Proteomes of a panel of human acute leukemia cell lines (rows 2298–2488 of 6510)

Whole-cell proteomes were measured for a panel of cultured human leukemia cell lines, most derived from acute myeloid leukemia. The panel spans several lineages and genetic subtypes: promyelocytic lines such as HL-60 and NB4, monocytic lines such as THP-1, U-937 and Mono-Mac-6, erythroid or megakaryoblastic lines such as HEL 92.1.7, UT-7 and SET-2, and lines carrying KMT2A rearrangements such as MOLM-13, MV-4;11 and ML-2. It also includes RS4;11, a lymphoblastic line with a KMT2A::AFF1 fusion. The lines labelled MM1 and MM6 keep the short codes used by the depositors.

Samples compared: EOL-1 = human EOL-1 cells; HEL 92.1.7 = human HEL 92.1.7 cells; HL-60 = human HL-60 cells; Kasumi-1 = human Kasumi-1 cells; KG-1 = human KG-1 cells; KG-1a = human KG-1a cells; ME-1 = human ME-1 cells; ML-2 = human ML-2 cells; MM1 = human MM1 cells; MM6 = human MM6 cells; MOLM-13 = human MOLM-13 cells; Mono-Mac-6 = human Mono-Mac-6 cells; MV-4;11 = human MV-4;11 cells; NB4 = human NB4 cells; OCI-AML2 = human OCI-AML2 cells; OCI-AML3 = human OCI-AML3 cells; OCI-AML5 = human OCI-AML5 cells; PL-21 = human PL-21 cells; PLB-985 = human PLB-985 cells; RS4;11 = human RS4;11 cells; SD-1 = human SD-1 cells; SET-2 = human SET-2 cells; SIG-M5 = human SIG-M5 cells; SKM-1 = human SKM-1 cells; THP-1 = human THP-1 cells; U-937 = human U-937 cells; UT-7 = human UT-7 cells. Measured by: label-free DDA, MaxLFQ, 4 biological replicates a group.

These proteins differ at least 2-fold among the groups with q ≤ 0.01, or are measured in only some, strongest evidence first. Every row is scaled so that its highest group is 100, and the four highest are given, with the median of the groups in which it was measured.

* Vacuolar protein sorting-associated protein 18 homolog (VPS18); PL-21 (100), MM1 (89), Kasumi-1 (89), ME-1 (88), median of 27 (71)
* Pseudouridylate synthase 7 homolog (PUS7); RS4;11 (100), KG-1 (92), NB4 (74), ME-1 (73), median of 27 (43)
* Ribosyldihydronicotinamide dehydrogenase [quinone] (NQO2); KG-1a (100), UT-7 (99), ML-2 (95), MV-4;11 (93), median of 23 (47)
* Dolichyl pyrophosphate Man9GlcNAc2 alpha-1,3-glucosyltransferase (ALG6); ML-2 (100), HL-60 (96), MM1 (60), MOLM-13 (58), median of 27 (38)
* Dolichyl-diphosphooligosaccharide--protein glycosyltransferase subunit 2 (RPN2); HL-60 (100), ME-1 (79), THP-1 (74), Mono-Mac-6 (66), median of 27 (51)
* ATP-dependent DNA helicase DDX31 (DDX31); HL-60 (100), SD-1 (89), Kasumi-1 (87), PLB-985 (86), median of 27 (57)
* Ribosome biogenesis regulatory protein homolog (RRS1); Kasumi-1 (100), OCI-AML2 (93), PLB-985 (93), SIG-M5 (87), median of 27 (68)
* Essential MCU regulator, mitochondrial (SMDT1); EOL-1 (100), ML-2 (70), MM1 (70), SKM-1 (52), median of 26 (35)
* Pyruvate dehydrogenase protein X component, mitochondrial (PDHX); HL-60 (100), ME-1 (89), MM6 (61), HEL 92.1.7 (60), median of 27 (48)
* Small ribosomal subunit protein uS10m (MRPS10); HL-60 (100), MOLM-13 (77), KG-1 (68), NB4 (64), median of 27 (47)
* Poly(A) RNA polymerase, mitochondrial (MTPAP); Kasumi-1 (100), PLB-985 (99), HL-60 (81), HEL 92.1.7 (72), median of 27 (55)
* Adenine phosphoribosyltransferase (APRT); SKM-1 (100), MM1 (83), EOL-1 (78), PL-21 (74), median of 27 (49)
* Nucleolar MIF4G domain-containing protein 1 (NOM1); PLB-985 (100), PL-21 (88), NB4 (83), THP-1 (75), median of 27 (55)
* Selenocysteine lyase (SCLY); SKM-1 (100), MV-4;11 (96), HEL 92.1.7 (86), MM1 (86), median of 27 (69)
* Myosin phosphatase Rho-interacting protein (MPRIP); OCI-AML3 (100), SET-2 (45), SKM-1 (34), NB4 (24), median of 27 (13)
* Elongin-A (ELOA); HEL 92.1.7 (100), RS4;11 (65), UT-7 (59), SD-1 (58), median of 27 (44)
* Phosphatidylserine synthase 1 (PTDSS1); KG-1 (100), HL-60 (93), ME-1 (91), KG-1a (78), median of 27 (42)
* Dual specificity mitogen-activated protein kinase kinase 4 (MAP2K4); SD-1 (100), OCI-AML3 (88), NB4 (87), RS4;11 (76), median of 27 (54)
* Ganglioside-induced differentiation-associated protein 1 (GDAP1); KG-1 (100), RS4;11 (58), KG-1a (32), MV-4;11 (26), median of 18 (15)
* MICOS complex subunit MIC13 (MICOS13); HL-60 (100), OCI-AML2 (93), PLB-985 (77), MM6 (76), median of 27 (57)
* AN1-type zinc finger protein 6 (ZFAND6); HEL 92.1.7 (100), U-937 (86), KG-1 (81), UT-7 (79), median of 27 (42)
* Formin-binding protein 4 (FNBP4); RS4;11 (100), OCI-AML3 (69), KG-1a (65), EOL-1 (64), median of 27 (45)
* Chromobox protein homolog 1 (CBX1); Kasumi-1 (100), PL-21 (82), EOL-1 (81), SIG-M5 (77), median of 27 (56)
* DCN1-like protein 5 (DCUN1D5); SET-2 (100), NB4 (76), KG-1a (75), HEL 92.1.7 (72), median of 27 (38)
* Ubiquitin-fold modifier-conjugating enzyme 1 (UFC1); SKM-1 (100), PL-21 (80), MM6 (76), OCI-AML2 (72), median of 27 (48)
* Protein O-mannose kinase (POMK); KG-1 (100), HL-60 (59), MOLM-13 (51), SET-2 (50), median of 27 (34)
* Methionine aminopeptidase 2 (METAP2); PLB-985 (100), SIG-M5 (99), NB4 (98), KG-1 (94), median of 27 (72)
* Ras-related protein Rab-2A (RAB2A); MM1 (100), KG-1 (93), MOLM-13 (92), Mono-Mac-6 (64), median of 27 (46)
* Mediator of DNA damage checkpoint protein 1 (MDC1); PL-21 (100), OCI-AML2 (86), OCI-AML3 (82), KG-1 (65), median of 27 (48)
* Chromatin assembly factor 1 subunit B (CHAF1B); UT-7 (100), U-937 (59), RS4;11 (55), PL-21 (46), median of 27 (39)
* Uridine-cytidine kinase 2 (UCK2); MM6 (100), PL-21 (100), Mono-Mac-6 (87), U-937 (86), median of 27 (49)
* Phospholipase A-2-activating protein (PLAA); OCI-AML5 (100), ML-2 (98), SKM-1 (98), Mono-Mac-6 (93), median of 27 (77)
* RNA-binding protein 47 (RBM47); Mono-Mac-6 (100), MM6 (75), SD-1 (54), MM1 (39), median of 11 (29)
* Eukaryotic translation initiation factor 5 (EIF5); KG-1a (100), MM6 (84), Mono-Mac-6 (65), KG-1 (64), median of 27 (40)
* Mitogen-activated protein kinase 14 (MAPK14); SIG-M5 (100), PL-21 (82), OCI-AML5 (80), OCI-AML2 (78), median of 27 (57)
* Transmembrane protein 14C (TMEM14C); SET-2 (100), Kasumi-1 (53), UT-7 (45), ML-2 (41), median of 24 (19)
* Large ribosomal subunit protein uL22m (MRPL22); HL-60 (100), SD-1 (64), PLB-985 (60), ME-1 (49), median of 27 (35)
* Protein MIX23 (MIX23); HEL 92.1.7 (100), PLB-985 (98), MM6 (79), NB4 (76), median of 27 (55)
* MYND-type zinc finger-containing chromatin reader ZMYND8 (ZMYND8); RS4;11 (100), SET-2 (96), HEL 92.1.7 (85), UT-7 (83), median of 27 (52)
* Ragulator complex protein LAMTOR2 (LAMTOR2); MM1 (100), PL-21 (81), ME-1 (73), MOLM-13 (70), median of 27 (50)
* Retinol dehydrogenase 14 (RDH14); HL-60 (100), MM1 (53), ME-1 (52), RS4;11 (45), median of 27 (30)
* Mitochondrial import inner membrane translocase subunit Tim10 (TIMM10); SET-2 (100), KG-1a (67), PLB-985 (56), RS4;11 (50), median of 27 (39)
* Protein Dr1 (DR1); KG-1a (100), KG-1 (68), UT-7 (67), HEL 92.1.7 (65), median of 27 (46)
* Protein MEMO1 (MEMO1); ME-1 (100), SIG-M5 (87), RS4;11 (82), MM1 (79), median of 27 (67)
* Sortilin (SORT1); OCI-AML5 (100), MOLM-13 (25), Mono-Mac-6 (22), Kasumi-1 (17), median of 10 (15)
* Leucine-rich repeat-containing protein 20 (LRRC20); ML-2 (100), SD-1 (72), SIG-M5 (71), SKM-1 (64), median of 19 (36)
* Mitochondrial import inner membrane translocase subunit TIM44 (TIMM44); UT-7 (100), HL-60 (90), SET-2 (78), KG-1 (56), median of 27 (43)
* eIF5-mimic protein 2 (BZW1); Mono-Mac-6 (100), THP-1 (96), MM6 (95), HEL 92.1.7 (83), median of 27 (69)
* Prohibitin-2 (PHB2); HL-60 (100), PLB-985 (60), ME-1 (57), Kasumi-1 (56), median of 27 (36)
* THAP domain-containing protein 11 (THAP11); RS4;11 (100), NB4 (74), SKM-1 (67), ML-2 (64), median of 27 (49)
* Glutaredoxin-related protein 5, mitochondrial (GLRX5); KG-1a (100), HL-60 (95), NB4 (75), SIG-M5 (63), median of 27 (44)
* Glomulin (GLMN); ME-1 (100), UT-7 (82), Kasumi-1 (78), PLB-985 (77), median of 27 (43)
* Endoplasmic reticulum chaperone BiP (HSPA5); HL-60 (100), PLB-985 (79), Kasumi-1 (76), Mono-Mac-6 (70), median of 27 (49)
* Cytochrome c oxidase subunit 7A2-like, mitochondrial (COX7A2L); SD-1 (100), ME-1 (66), ML-2 (63), MV-4;11 (57), median of 27 (41)
* Glyoxalase domain-containing protein 4 (GLOD4); SET-2 (100), EOL-1 (90), OCI-AML3 (82), OCI-AML2 (73), median of 27 (58)
* Geranylgeranyl pyrophosphate synthase (GGPS1); OCI-AML3 (100), OCI-AML2 (92), MM6 (81), UT-7 (71), median of 26 (42)
* Cullin-5 (CUL5); ME-1 (100), KG-1a (78), SET-2 (55), MM6 (55), median of 27 (42)
* Acyl-CoA-binding domain-containing protein 6 (ACBD6); UT-7 (100), U-937 (88), KG-1 (77), SKM-1 (69), median of 27 (46)
* Transcription factor A, mitochondrial (TFAM); HL-60 (100), Kasumi-1 (62), SET-2 (50), KG-1 (47), median of 27 (40)
* Nucleolar protein 16 (NOP16); PLB-985 (100), Kasumi-1 (79), SIG-M5 (68), OCI-AML2 (59), median of 27 (46)
* Cytosolic iron-sulfur assembly component 2B (CIAO2B); Kasumi-1 (100), NB4 (74), KG-1a (71), U-937 (70), median of 27 (53)
* NADH dehydrogenase [ubiquinone] 1 beta subcomplex subunit 8, mitochondrial (NDUFB8); HL-60 (100), MOLM-13 (81), MV-4;11 (71), OCI-AML5 (67), median of 27 (47)
* Neutral alpha-glucosidase AB (GANAB); HL-60 (100), Kasumi-1 (70), THP-1 (69), ME-1 (69), median of 27 (46)
* Succinate--CoA ligase [ADP/GDP-forming] subunit alpha, mitochondrial (SUCLG1); HL-60 (100), ML-2 (64), PLB-985 (64), Kasumi-1 (61), median of 27 (43)
* ATP-dependent 6-phosphofructokinase, liver type (PFKL); SET-2 (100), UT-7 (86), ME-1 (80), HL-60 (67), median of 27 (43)
* Zinc phosphodiesterase ELAC protein 2 (ELAC2); RS4;11 (100), SET-2 (85), NB4 (79), UT-7 (78), median of 27 (47)
* Transcription factor IIIB 90 kDa subunit (BRF1); KG-1a (100), U-937 (42), KG-1 (40), EOL-1 (36), median of 26 (25)
* DEP domain-containing mTOR-interacting protein (DEPTOR); ME-1 (100), Kasumi-1 (73), UT-7 (22), OCI-AML5 (17), median of 13 (9)
* RNA-binding protein 38 (RBM38/RBM24); SIG-M5 (100), U-937 (90), MM6 (66), SD-1 (63), median of 24 (32)
* Flap endonuclease 1 (FEN1); KG-1a (100), ML-2 (70), SD-1 (60), OCI-AML2 (54), median of 27 (45)
* Mitochondrial chaperone BCS1 (BCS1L); HL-60 (100), EOL-1 (57), PLB-985 (54), SKM-1 (52), median of 27 (40)
* Serine/threonine-protein kinase VRK2 (VRK2); SD-1 (100), MM1 (76), MM6 (72), KG-1 (71), median of 26 (49)
* GPI-anchor transamidase component GPAA1 (GPAA1); HL-60 (100), ME-1 (76), MM1 (65), ML-2 (62), median of 27 (46)
* Putative RNA-binding protein Luc7-like 1 (LUC7L); KG-1a (100), PLB-985 (92), SET-2 (89), KG-1 (75), median of 27 (49)
* Peflin (PEF1); UT-7 (100), SD-1 (95), HEL 92.1.7 (88), PL-21 (88), median of 27 (57)
* Pre-B-cell leukemia transcription factor-interacting protein 1 (PBXIP1); THP-1 (100), HL-60 (100), ME-1 (56), SET-2 (52), median of 27 (35)
* Signal transducer and activator of transcription 5B (STAT5B); UT-7 (100), ME-1 (83), Kasumi-1 (58), KG-1a (57), median of 26 (33)
* Serine/threonine-protein kinase 10 (STK10); PLB-985 (100), KG-1a (96), KG-1 (91), SD-1 (85), median of 27 (55)
* Very-long-chain (3R)-3-hydroxyacyl-CoA dehydratase 3 (HACD3); HL-60 (100), Kasumi-1 (63), UT-7 (56), U-937 (52), median of 27 (33)
* 5'-3' exoribonuclease 1 (XRN1); OCI-AML2 (100), RS4;11 (96), SIG-M5 (82), SET-2 (76), median of 27 (53)
* Serine/arginine-rich splicing factor 4 (SRSF4); HEL 92.1.7 (100), UT-7 (96), PL-21 (67), U-937 (67), median of 27 (48)
* Cation-dependent mannose-6-phosphate receptor (M6PR); HL-60 (100), ML-2 (87), ME-1 (72), THP-1 (71), median of 27 (45)
* AT-rich interactive domain-containing protein 1B (ARID1B); RS4;11 (100), ME-1 (82), EOL-1 (63), SET-2 (60), median of 27 (50)
* Transmembrane protein 11, mitochondrial (TMEM11); HL-60 (100), NB4 (65), ML-2 (56), OCI-AML3 (50), median of 26 (29)
* Syntaxin-12 (STX12); MM1 (100), Mono-Mac-6 (98), UT-7 (90), MOLM-13 (90), median of 27 (61)
* Eukaryotic translation initiation factor 2A (EIF2A); THP-1 (100), U-937 (94), HEL 92.1.7 (84), MM1 (76), median of 27 (67)
* Golgin subfamily B member 1 (GOLGB1); PL-21 (100), THP-1 (100), MOLM-13 (92), Mono-Mac-6 (87), median of 27 (76)
* pre-rRNA 2'-O-ribose RNA methyltransferase FTSJ3 (FTSJ3); Kasumi-1 (100), KG-1 (69), PLB-985 (67), SIG-M5 (67), median of 27 (48)
* Large ribosomal subunit protein mL66 (MRPS18A); HL-60 (100), SIG-M5 (67), SKM-1 (64), MV-4;11 (60), median of 27 (40)
* GMP reductase 2 (GMPR2); RS4;11 (100), Kasumi-1 (85), KG-1 (73), MV-4;11 (71), median of 27 (42)
* Membrane cofactor protein (CD46); SKM-1 (100), SIG-M5 (81), MM6 (67), ME-1 (66), median of 27 (38)
* PHD finger protein 3 (PHF3); OCI-AML2 (100), HEL 92.1.7 (81), EOL-1 (80), RS4;11 (75), median of 27 (63)
* Mitochondrial antiviral-signaling protein (MAVS); ME-1 (100), OCI-AML3 (74), Kasumi-1 (67), OCI-AML5 (66), median of 27 (47)
* 3-hydroxyisobutyryl-CoA hydrolase, mitochondrial (HIBCH); HL-60 (100), HEL 92.1.7 (99), SD-1 (82), SIG-M5 (78), median of 27 (59)
* Signal peptidase complex catalytic subunit SEC11A (SEC11A); HL-60 (100), MM1 (77), Mono-Mac-6 (76), THP-1 (75), median of 27 (49)
* Golgi integral membrane protein 4 (GOLIM4); HL-60 (100), ME-1 (71), OCI-AML2 (58), SIG-M5 (58), median of 26 (41)
* NADH dehydrogenase [ubiquinone] 1 alpha subcomplex subunit 8 (NDUFA8); HL-60 (100), MV-4;11 (76), MOLM-13 (75), EOL-1 (73), median of 27 (60)
* Vesicle-fusing ATPase (NSF); THP-1 (100), Mono-Mac-6 (89), MM1 (84), MV-4;11 (83), median of 27 (50)
* Fibrillin-2 (FBN2); Kasumi-1 (100), THP-1 (84), OCI-AML5 (43), SKM-1 (37), median of 21 (13)
* Sorting nexin-27 (SNX27); PL-21 (100), SKM-1 (75), SIG-M5 (65), THP-1 (59), median of 27 (45)
* Lipid scramblase CLPTM1L (CLPTM1L); HL-60 (100), ML-2 (71), OCI-AML3 (71), PL-21 (65), median of 27 (49)
* Proline-serine-threonine phosphatase-interacting protein 1 (PSTPIP1); U-937 (100), SKM-1 (99), OCI-AML2 (59), OCI-AML5 (56), median of 17 (29)
* Myc box-dependent-interacting protein 1 (BIN1); RS4;11 (100), ME-1 (95), SKM-1 (67), KG-1 (54), median of 12 (32)
* Endoplasmin (HSP90B1); HL-60 (100), NB4 (86), THP-1 (75), Kasumi-1 (66), median of 27 (38)
* COP9 signalosome complex subunit 8 (COPS8); SET-2 (100), NB4 (66), HEL 92.1.7 (65), OCI-AML3 (60), median of 27 (40)
* Small ribosomal subunit protein mS39 (PTCD3); HL-60 (100), PLB-985 (65), SIG-M5 (62), KG-1 (53), median of 27 (43)
* Ras-related protein Ral-A (RALA); NB4 (100), KG-1 (71), SKM-1 (67), HL-60 (66), median of 27 (50)
* H/ACA ribonucleoprotein complex subunit 1 (GAR1); ME-1 (100), UT-7 (69), RS4;11 (65), EOL-1 (63), median of 27 (37)
* Testis-expressed protein 2 (TEX2); UT-7 (100), HEL 92.1.7 (55), Mono-Mac-6 (53), SET-2 (51), median of 26 (28)
* Torsin-1A-interacting protein 2 (TOR1AIP2); MM6 (100), Mono-Mac-6 (90), OCI-AML2 (87), UT-7 (76), median of 27 (51)
* Dihydrolipoyl dehydrogenase, mitochondrial (DLD); HL-60 (100), UT-7 (78), OCI-AML3 (70), NB4 (60), median of 27 (51)
* Queuine tRNA-ribosyltransferase catalytic subunit 1 (QTRT1); HL-60 (100), NB4 (80), KG-1 (76), UT-7 (75), median of 27 (52)
* ATP synthase F(0) complex subunit k, mitochondrial (ATP5MK); HL-60 (100), Kasumi-1 (75), THP-1 (67), SD-1 (66), median of 27 (44)
* Alpha- and gamma-adaptin-binding protein p34 (AAGAB); U-937 (100), ML-2 (95), KG-1 (83), KG-1a (72), median of 27 (48)
* Metaxin-2 (MTX2); HL-60 (100), HEL 92.1.7 (60), SKM-1 (57), NB4 (54), median of 27 (43)
* Ribokinase (RBKS); MM1 (100), MOLM-13 (45), MM6 (36), MV-4;11 (20), median of 8 (15)
* Programmed cell death protein 6 (PDCD6); OCI-AML3 (100), HL-60 (67), NB4 (58), ME-1 (55), median of 27 (39)
* DNA ligase 4 (LIG4); KG-1a (100), KG-1 (58), PL-21 (57), HEL 92.1.7 (56), median of 25 (30)
* Phosphopentomutase (PGM2); PL-21 (100), NB4 (92), MOLM-13 (90), SKM-1 (88), median of 27 (65)
* EH domain-binding protein 1-like protein 1 (EHBP1L1); SET-2 (100), RS4;11 (98), KG-1a (91), MV-4;11 (68), median of 26 (31)
* 60S ribosomal export protein NMD3 (NMD3); HL-60 (100), PLB-985 (78), HEL 92.1.7 (61), SIG-M5 (56), median of 27 (45)
* Condensin complex subunit 3 (NCAPG); ML-2 (100), U-937 (81), THP-1 (75), HEL 92.1.7 (74), median of 27 (58)
* Peptidyl-prolyl cis-trans isomerase FKBP11 (FKBP11); SD-1 (100), Kasumi-1 (83), KG-1a (59), KG-1 (45), median of 11 (37)
* Protein FAM50A (FAM50A); U-937 (100), PL-21 (70), SKM-1 (63), OCI-AML3 (63), median of 27 (47)
* WD repeat-containing protein 44 (WDR44); SET-2 (100), HEL 92.1.7 (87), UT-7 (69), OCI-AML3 (57), median of 27 (45)
* Treacle protein (TCOF1); PLB-985 (100), RS4;11 (100), SIG-M5 (95), UT-7 (76), median of 27 (54)
* SWI/SNF-related matrix-associated actin-dependent regulator of chromatin subfamily A member 2 (SMARCA2); UT-7 (100), MM1 (74), ME-1 (69), RS4;11 (68), median of 27 (40)
* Alternative protein MKKS (MKKS); HL-60 (100), ME-1 (85), OCI-AML3 (65), KG-1a (58), median of 27 (37)
* Apolipoprotein L3 (APOL3); SD-1 (100), SET-2 (22), KG-1a (9), RS4;11 (5), median of 5 (9)
* Ras-related protein Rab-4A (RAB4A); U-937 (100), ML-2 (95), MV-4;11 (92), OCI-AML5 (92), median of 27 (71)
* Transmembrane emp24 domain-containing protein 10 (TMED10); ME-1 (100), MM1 (78), HL-60 (76), ML-2 (67), median of 27 (48)
* Prolyl endopeptidase (PREP); OCI-AML2 (100), MOLM-13 (86), EOL-1 (78), THP-1 (70), median of 27 (53)
* Cytochrome b5 reductase 4 (CYB5R4); HEL 92.1.7 (100), EOL-1 (96), MOLM-13 (93), SKM-1 (91), median of 27 (58)
* CDGSH iron-sulfur domain-containing protein 2 (CISD2); SET-2 (100), HL-60 (86), HEL 92.1.7 (81), THP-1 (60), median of 27 (43)
* Large ribosomal subunit protein eL22 (RPL22); U-937 (100), UT-7 (77), Mono-Mac-6 (72), MV-4;11 (72), median of 27 (59)
* Transgelin-2 (TAGLN2); HEL 92.1.7 (100), UT-7 (90), SKM-1 (88), PL-21 (81), median of 27 (47)
* Tyrosine--tRNA ligase, mitochondrial (YARS2); HL-60 (100), ML-2 (73), PL-21 (73), SIG-M5 (64), median of 27 (42)
* Probable aminopeptidase NPEPL1 (NPEPL1); ME-1 (100), SKM-1 (90), MM1 (80), Kasumi-1 (67), median of 22 (33)
* Sideroflexin-2 (SFXN2); Kasumi-1 (100), HEL 92.1.7 (88), OCI-AML3 (56), HL-60 (47), median of 20 (32)
* Large ribosomal subunit protein mL62 (MRPL58); HL-60 (100), PLB-985 (59), MV-4;11 (53), SIG-M5 (52), median of 27 (38)
* Multidrug resistance-associated protein 1 (ABCC1); ME-1 (100), UT-7 (94), KG-1 (92), KG-1a (90), median of 25 (35)
* Nuclear transcription factor Y subunit gamma (NFYC); RS4;11 (100), SD-1 (95), EOL-1 (82), PL-21 (70), median of 27 (50)
* Tyrosine-protein kinase CSK (CSK); U-937 (100), SD-1 (92), KG-1a (85), KG-1 (78), median of 27 (52)
* D-aminoacyl-tRNA deacylase 1 (DTD1); MOLM-13 (100), U-937 (97), SET-2 (94), Kasumi-1 (89), median of 26 (51)
* Fos-related antigen 2 (FOSL2); OCI-AML5 (100), MM1 (94), MOLM-13 (81), Mono-Mac-6 (81), median of 17 (58)
* Tubulin beta-4B chain (TUBB4B); ML-2 (100), OCI-AML5 (95), Kasumi-1 (71), NB4 (70), median of 27 (51)
* Vitamin K epoxide reductase complex subunit 1-like protein 1 (VKORC1L1); HL-60 (100), NB4 (80), SET-2 (72), KG-1 (71), median of 27 (44)
* Protein strawberry notch homolog 1 (SBNO1); NB4 (100), SIG-M5 (81), UT-7 (79), ML-2 (64), median of 27 (54)
* Protein cholesin (CHLSN); NB4 (100), HL-60 (87), PLB-985 (81), KG-1 (80), median of 27 (49)
* Large ribosomal subunit protein uL14m (MRPL14); HL-60 (100), ME-1 (88), OCI-AML3 (85), PLB-985 (82), median of 27 (62)
* Secretory carrier-associated membrane protein 2 (SCAMP2); ML-2 (100), Mono-Mac-6 (71), U-937 (63), MM6 (57), median of 27 (38)
* Target of EGR1 protein 1 (TOE1); HEL 92.1.7 (100), THP-1 (87), OCI-AML2 (67), SET-2 (64), median of 27 (41)
* Basement membrane-specific heparan sulfate proteoglycan core protein (HSPG2); HEL 92.1.7 (100), SET-2 (26), Kasumi-1 (9), UT-7 (8), median of 13 (4)
* Small ribosomal subunit protein bS16m (MRPS16); PLB-985 (100), HL-60 (94), ME-1 (71), SD-1 (60), median of 27 (47)
* Platelet-activating factor acetylhydrolase IB subunit alpha1 (PAFAH1B3); HL-60 (100), U-937 (92), HEL 92.1.7 (83), PLB-985 (81), median of 27 (59)
* Ras-responsive element-binding protein 1 (RREB1); PLB-985 (100), THP-1 (98), NB4 (95), MV-4;11 (83), median of 26 (61)
* Proteasome assembly chaperone 3 (PSMG3); MM1 (100), MM6 (97), U-937 (96), SKM-1 (90), median of 27 (61)
* NADH dehydrogenase [ubiquinone] 1 beta subcomplex subunit 10 (NDUFB10); HL-60 (100), SIG-M5 (56), MV-4;11 (54), MOLM-13 (53), median of 27 (41)
* Double-stranded RNA-binding protein Staufen homolog 1 (STAU1); UT-7 (100), KG-1a (84), NB4 (84), KG-1 (81), median of 27 (46)
* Prenylcysteine oxidase 1-like (PCYOX1L); MM1 (100), THP-1 (95), Kasumi-1 (91), SKM-1 (79), median of 22 (28)
* Long-chain-fatty-acid--CoA ligase 4 (ACSL4); MOLM-13 (100), SET-2 (92), UT-7 (79), MV-4;11 (79), median of 27 (47)
* Arf-GAP domain and FG repeat-containing protein 1 (AGFG1); SD-1 (100), HEL 92.1.7 (94), OCI-AML3 (81), UT-7 (72), median of 27 (58)
* U3 small nucleolar RNA-interacting protein 2 (RRP9); U-937 (100), RS4;11 (79), SIG-M5 (78), NB4 (75), median of 27 (54)
* RNA polymerase II-associated protein 1 (RPAP1); THP-1 (100), SKM-1 (91), MM1 (85), ME-1 (85), median of 27 (61)
* Serine/threonine-protein phosphatase 2B catalytic subunit beta isoform (PPP3CB); OCI-AML5 (100), OCI-AML2 (85), MV-4;11 (82), Kasumi-1 (80), median of 25 (58)
* Syntaxin-5 (STX5); SET-2 (100), KG-1a (85), MM1 (82), SD-1 (67), median of 27 (47)
* Protein Hook homolog 3 (HOOK3); RS4;11 (100), EOL-1 (78), OCI-AML3 (78), KG-1a (77), median of 27 (52)
* Monocarboxylate transporter 2 (SLC16A7); HEL 92.1.7 (100), SKM-1 (73), OCI-AML5 (64), PLB-985 (63), median of 17 (46)
* Methylcrotonoyl-CoA carboxylase beta chain, mitochondrial (MCCC2); ME-1 (100), SD-1 (70), Kasumi-1 (70), THP-1 (59), median of 27 (46)
* Dolichyl pyrophosphate Glc1Man9GlcNAc2 alpha-1,3-glucosyltransferase (ALG8); HL-60 (100), ME-1 (83), SKM-1 (74), ML-2 (68), median of 24 (42)
* Toll-interacting protein (TOLLIP); MM1 (100), SKM-1 (87), PL-21 (85), OCI-AML3 (65), median of 27 (46)
* Cyclin-T1 (CCNT1); OCI-AML2 (100), SIG-M5 (96), THP-1 (90), UT-7 (87), median of 27 (56)
* Guanine nucleotide-binding protein G(i) subunit alpha-1 (GNAI1); ME-1 (100), UT-7 (53), OCI-AML5 (39), HEL 92.1.7 (29), median of 10 (24)
* Small nuclear ribonucleoprotein F (SNRPF); ME-1 (100), EOL-1 (72), SD-1 (67), PL-21 (60), median of 27 (44)
* 18S rRNA (guanine-N(7))-methyltransferase (BUD23); RS4;11 (100), PLB-985 (96), NB4 (94), UT-7 (79), median of 27 (48)
* Endoplasmic reticulum-Golgi intermediate compartment protein 3 (ERGIC3); NB4 (100), HL-60 (97), THP-1 (81), PL-21 (73), median of 27 (46)
* Oxysterol-binding protein-related protein 3 (OSBPL3); KG-1a (100), OCI-AML3 (86), EOL-1 (75), SD-1 (56), median of 19 (31)
* Protein FAM91A1 (FAM91A1); MOLM-13 (100), RS4;11 (98), KG-1a (95), KG-1 (90), median of 27 (53)
* Ras-related protein Rab-18 (RAB18); Kasumi-1 (100), ME-1 (100), OCI-AML3 (97), THP-1 (96), median of 27 (60)
* PAT complex subunit CCDC47 (CCDC47); HL-60 (100), MM6 (58), KG-1a (55), Mono-Mac-6 (54), median of 27 (41)
* Inositol hexakisphosphate and diphosphoinositol-pentakisphosphate kinase 2 (PPIP5K2); ME-1 (100), SKM-1 (94), Kasumi-1 (91), UT-7 (68), median of 27 (44)
* Protein diaphanous homolog 1 (DIAPH1); HEL 92.1.7 (100), OCI-AML5 (98), MV-4;11 (87), UT-7 (79), median of 27 (53)
* Striatin-4 (STRN4); NB4 (100), SET-2 (61), Mono-Mac-6 (58), HEL 92.1.7 (57), median of 27 (40)
* 2-oxoadipate dehydrogenase complex component E1 (DHTKD1); MV-4;11 (100), RS4;11 (44), Kasumi-1 (37), THP-1 (35), median of 23 (18)
* CD180 antigen (CD180); OCI-AML5 (100), MV-4;11 (84), EOL-1 (74), PL-21 (69), median of 15 (28)
* SPATS2-like protein (SPATS2L); RS4;11 (100), SKM-1 (83), SD-1 (55), THP-1 (35), median of 14 (18)
* E3 ubiquitin-protein ligase ZFP91 (ZFP91); KG-1a (100), OCI-AML3 (86), MV-4;11 (84), RS4;11 (75), median of 27 (56)
* Thioredoxin domain-containing protein 12 (TXNDC12); SET-2 (100), HL-60 (85), NB4 (82), THP-1 (70), median of 27 (44)
* Mitochondrial Rho GTPase 1 (RHOT1); HL-60 (100), HEL 92.1.7 (64), SET-2 (64), ML-2 (62), median of 27 (42)
* RNA polymerase-associated protein RTF1 homolog (RTF1); RS4;11 (100), U-937 (90), SIG-M5 (83), KG-1a (83), median of 27 (69)
* Multiple myeloma tumor-associated protein 2 (MMTAG2); OCI-AML2 (100), SKM-1 (81), KG-1 (74), SIG-M5 (68), median of 27 (46)